Title: Proteome of the marine flavobacterium Maribacter sp. MAR_2009_72 grown on glucose, larch arabinogalactan, arabinose or galactose

Maribacter sp. MAR_2009_72 is a marine flavobacterium isolated from a phytoplankton catch in the Wadden Sea. It was grown in a marine medium with casamino acids, plus one of four carbohydrates: glucose, arabinose, galactose, or arabinogalactan from larch wood, a polysaccharide with a galactose backbone and arabinose side chains. Like other Bacteroidetes, it breaks down polysaccharides using polysaccharide utilization loci. These loci encode surface and periplasmic glycoside hydrolases together with SusC/SusD-type TonB-dependent outer-membrane transporters.

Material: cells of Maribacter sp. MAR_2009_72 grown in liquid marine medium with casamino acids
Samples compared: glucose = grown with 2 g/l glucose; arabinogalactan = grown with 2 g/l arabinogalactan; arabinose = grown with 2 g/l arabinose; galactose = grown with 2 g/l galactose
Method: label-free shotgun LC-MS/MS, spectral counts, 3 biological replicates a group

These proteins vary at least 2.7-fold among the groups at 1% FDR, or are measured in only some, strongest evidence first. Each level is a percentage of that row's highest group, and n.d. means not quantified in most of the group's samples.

Gene or accession	Protein name	glucose	arabinogalactan	arabinose	galactose
WP_144804265.1	TonB-dependent receptor	2	38	7	100
WP_144803269.1	efflux RND transporter periplasmic adaptor subunit	100	4	89	93
WP_144804371.1	TonB-dependent receptor	100	2	50	n.d.
WP_144804022.1	TonB-dependent receptor	5	97	19	100
WP_144805032.1	alpha-N-arabinofuranosidase	2	18	100	6
WP_144805623.1	TonB-dependent receptor	97	6	100	32
WP_144800425.1	hypothetical protein	100	3	63	8
WP_144804436.1	Glu/Leu/Phe/Val dehydrogenase	3	100	n.d.	34
WP_089259673.1	P-II family nitrogen regulator	100	5	42	5
WP_144804273.1	orotidine 5'-phosphate decarboxylase	100	8	24	93
WP_144802068.1	glutamate synthase large subunit	57	5	62	100
WP_144805030.1	family 43 glycosylhydrolase	2	20	100	5
WP_089261974.1	ribonucleoside-diphosphate reductase subunit alpha	47	6	44	100
WP_144804958.1	aldehyde dehydrogenase	5	95	42	100
WP_089261976.1	ribonucleotide-diphosphate reductase subunit beta	50	5	48	100
WP_144800792.1	ThuA domain-containing protein	3	100	21	n.d.
WP_144804019.1	RagB/SusD family nutrient uptake outer membrane protein	5	100	24	96
WP_144804434.1	universal stress protein	6	100	5	5
WP_144805038.1	L-arabinose isomerase	8	39	100	18
WP_144805699.1	TonB-dependent receptor	7	100	10	35
WP_144805516.1	glucosamine-6-phosphate deaminase	14	12	100	36
WP_144805619.1	hypothetical protein	89	9	100	33
WP_144801903.1	DUF3857 domain-containing transglutaminase family protein	84	8	94	100
WP_089259656.1	glutamine synthetase beta-grasp domain-containing protein	100	15	56	25
WP_144804369.1	aminotransferase class I/II-fold pyridoxal phosphate-dependent enzyme	100	13	96	7
WP_144800550.1	NAD(P)H-dependent oxidoreductase	n.d.	9	100	2
WP_089262320.1	cell division protein FtsZ	29	6	36	100
WP_144802071.1	glutamate synthase subunit beta	65	13	81	100
WP_144805034.1	ribulokinase	n.d.	11	100	4
WP_144801026.1	SusC/RagA family TonB-linked outer membrane protein	14	28	100	35
WP_144804263.1	RagB/SusD family nutrient uptake outer membrane protein	n.d.	44	9	100
WP_144800668.1	glycosyl hydrolase 115 family protein	n.d.	13	100	3
WP_144803183.1	glycerol kinase GlpK	16	70	30	100
WP_144800551.1	DUF4437 domain-containing protein	n.d.	5	100	n.d.
WP_144805171.1	gliding motility-associated C-terminal domain-containing protein	7	100	5	23
WP_144803852.1	outer membrane beta-barrel protein	9	35	95	100
WP_144800537.1	tetratricopeptide repeat protein	12	11	23	100
WP_144804878.1	PHP domain-containing protein	84	9	100	28
WP_186435612.1	TonB-dependent receptor	29	10	96	100
WP_144805315.1	carboxypeptidase-like regulatory domain-containing protein	6	100	23	33
WP_144805586.1		100	n.d.	62	12
WP_089259911.1	SusD/RagB family nutrient-binding outer membranelipoprotein	10	28	100	37
WP_144805173.1	type IX secretion system membrane protein PorP/SprF	15	100	12	19
WP_144800257.1	alpha-E domain-containing protein	100	n.d.	89	14
WP_144801949.1	50S ribosome-binding GTPase	54	13	83	100
WP_144804135.1	serine hydrolase	11	98	82	100
WP_144804017.1	VCBS repeat-containing protein	17	68	33	100
WP_144801946.1	HEPN domain-containing protein	27	9	50	100
WP_144805685.1	OmpA family protein	18	100	17	27
WP_144804837.1	DUF1553 domain-containing protein	n.d.	n.d.	100	9
WP_144800589.1	TolB family protein	12	100	67	89
WP_144804606.1	trigger factor	72	23	82	100
WP_144805526.1	RagB/SusD family nutrient uptake outer membrane protein	28	100	62	87
WP_144802277.1	AIPR family protein	21	72	100	47
WP_144800258.1	circularly permuted type 2 ATP-grasp protein	100	n.d.	84	24
WP_089262424.1	phosphoadenosine phosphosulfate reductase familyprotein	100	19	82	75
WP_144800790.1	Gfo/Idh/MocA family oxidoreductase	24	100	45	15
WP_089261956.1	replicative DNA helicase	17	8	32	100
WP_089261506.1	cysteine synthase family protein	73	16	100	77
WP_144805040.1	galactose mutarotase	19	37	100	21
WP_144800332.1	aminotransferase class I/II-fold pyridoxal phosphate-dependent enzyme	12	100	22	32
WP_144800743.1	amidohydrolase	100	32	62	24
WP_144800358.1	FIST C-terminal domain-containing protein	24	100	19	28
WP_089262694.1	DUF4136 domain-containing protein	32	100	46	24
WP_144804255.1	Gfo/Idh/MocA family oxidoreductase	n.d.	28	17	100
WP_144800190.1	TonB-dependent receptor	29	96	67	100
WP_144804441.1	GreA/GreB family elongation factor	n.d.	100	n.d.	10
WP_144802844.1	TonB-dependent receptor	94	11	100	48
WP_144802800.1	amidase	100	18	73	35
WP_089259539.1	translational GTPase TypA	58	21	60	100
WP_089260901.1	adenosylhomocysteinase	82	27	100	85
WP_144800375.1	alpha-ketoacid dehydrogenase subunit alpha/beta	21	66	49	100
WP_144804941.1	DNA topoisomerase (ATP-hydrolyzing) subunit B	100	31	83	90
WP_144803589.1	peptidase M14	98	27	100	78
WP_144805584.1	alpha-L-fucosidase	13	12	100	24
WP_186435570.1	T9SS type B sorting domain-containing protein	22	100	11	42
WP_144804791.1	TonB-dependent receptor	75	33	100	34
WP_144805567.1	gluconolaconase	n.d.	44	100	11
WP_144802871.1	phosphoenolpyruvate carboxykinase (ATP)	22	100	34	73
WP_144803929.1	dienelactone hydrolase family protein	26	100	42	80
WP_144800746.1	long-chain fatty acid--CoA ligase	24	100	43	63
WP_144801766.1	FAD:protein FMN transferase	100	11	53	43
WP_144804257.1	PmoA family protein	n.d.	35	16	100
WP_144801006.1	VWA domain-containing protein	n.d.	100	21	n.d.
WP_144805036.1	L-ribulose-5-phosphate 4-epimerase	n.d.	23	100	11
WP_089258528.1	Gfo/Idh/MocA family oxidoreductase	35	67	95	100
WP_144802370.1	hypothetical protein	11	73	51	100
WP_058104161.1	VOC family protein	94	23	100	87
WP_186435527.1	universal stress protein	85	23	59	100
WP_144804793.1	RagB/SusD family nutrient uptake outer membrane protein	82	34	100	34
WP_089262322.1	cell division protein FtsA	100	28	87	93
WP_186435549.1	serine hydrolase	20	100	52	56
WP_144805440.1	c-type cytochrome	35	100	22	86
WP_089259716.1	diaminopimelate decarboxylase	39	23	50	100
WP_144803046.1	TonB-dependent receptor	37	100	59	66
WP_144802265.1	carboxylesterase/lipase family protein	28	100	69	95
WP_144800864.1	DUF4981 domain-containing protein	29	82	67	100
WP_144802200.1	4-hydroxyphenylpyruvate dioxygenase	22	100	21	69
WP_144801817.1	c-type cytochrome	24	100	92	100
WP_144801054.1	xylose isomerase	33	93	100	78
WP_089262008.1	response regulator	21	100	19	28
WP_089259841.1	ATP-dependent Clp protease ATP-binding subunit	27	36	59	100
WP_144803134.1	TonB-dependent receptor	33	100	33	26
WP_144801494.1	molecular chaperone HtpG	87	34	77	100
WP_144800748.1	acetyl-CoA C-acyltransferase	29	100	49	47
WP_144801619.1	PAS domain-containing protein	37	66	28	100
WP_089258645.1	ribonucleotide-diphosphate reductase subunit beta	83	26	50	100
WP_144805358.1	response regulator	24	22	35	100
WP_144804338.1	DNA polymerase III subunit alpha	79	21	42	100
WP_027065813.1	integration host factor subunit beta	64	35	100	75
WP_144800817.1	M28 family peptidase	22	63	34	100
WP_144802262.1	TIM barrel protein	33	98	65	100
WP_144802197.1	homogentisate 1,2-dioxygenase	27	100	25	42
WP_144800534.1	Gfo/Idh/MocA family oxidoreductase	22	100	44	85
WP_144800758.1	ThuA domain-containing protein	27	72	70	100
WP_144805344.1	PAS domain-containing sensor histidine kinase	36	100	36	45
WP_144801701.1	hypothetical protein	83	30	100	97
WP_144800887.1	vanadium-dependent haloperoxidase	78	28	96	100
WP_089262785.1	Myo-inositol oxygenase	n.d.	27	55	100
WP_144803850.1	Fe-S cluster assembly ATPase SufC	47	34	67	100
WP_144804769.1	UDP-N-acetylglucosamine 2-epimerase (non-hydrolyzing)	96	32	100	60
WP_144805096.1	alpha/beta hydrolase	45	100	46	33
WP_144800683.1	trypsin-like peptidase domain-containing protein	22	73	51	100
WP_144805103.1	porin	100	n.d.	34	n.d.
WP_144800684.1	glyceraldehyde-3-phosphate dehydrogenase	35	100	74	87
WP_144801434.1	tRNA 2-thiouridine(34) synthase MnmA	100	26	68	75
WP_089260086.1	acyl-CoA dehydrogenase family protein	35	100	60	70
WP_144804897.1	glucosidase	100	35	55	50
WP_089258540.1	Fe-S cluster assembly protein SufD	46	25	64	100
WP_144804964.1	outer membrane protein transport protein	42	100	49	36
WP_186435528.1	ThuA domain-containing protein	44	39	100	29
WP_144800877.1	cytochrome-c oxidase, cbb3-type subunit I	100	n.d.	32	63
WP_144804682.1	hypothetical protein	100	35	100	72
WP_144805512.1	glycoside hydrolase family 3 protein	29	34	100	54
WP_089258774.1	arginine decarboxylase	72	27	100	63
WP_144801086.1	CusA/CzcA family heavy metal efflux RND transporter	100	30	76	76
WP_144802410.1	TonB-dependent receptor	29	76	75	100
WP_144800338.1	penicillin acylase family protein	50	100	35	82
WP_144803424.1	large conductance mechanosensitive channel protein MscL	100	85	35	48
WP_089259085.1	thioredoxin	61	100	37	51

An alpha-N-arabinofuranosidase, a family 43 glycosyl hydrolase and the arabinose catabolic enzymes L-arabinose isomerase and ribulokinase are all highest in arabinose-grown cells, with much lower levels on arabinogalactan. One TonB-dependent receptor and a RagB/SusD partner are high on both arabinogalactan and galactose but low on glucose, consistent with a galactose-responsive uptake system. Growth-linked proteins such as FtsZ and both ribonucleotide reductase subunits are lowest in arabinogalactan-grown cells, which may reflect differences in growth rate at harvest rather than a specific substrate response.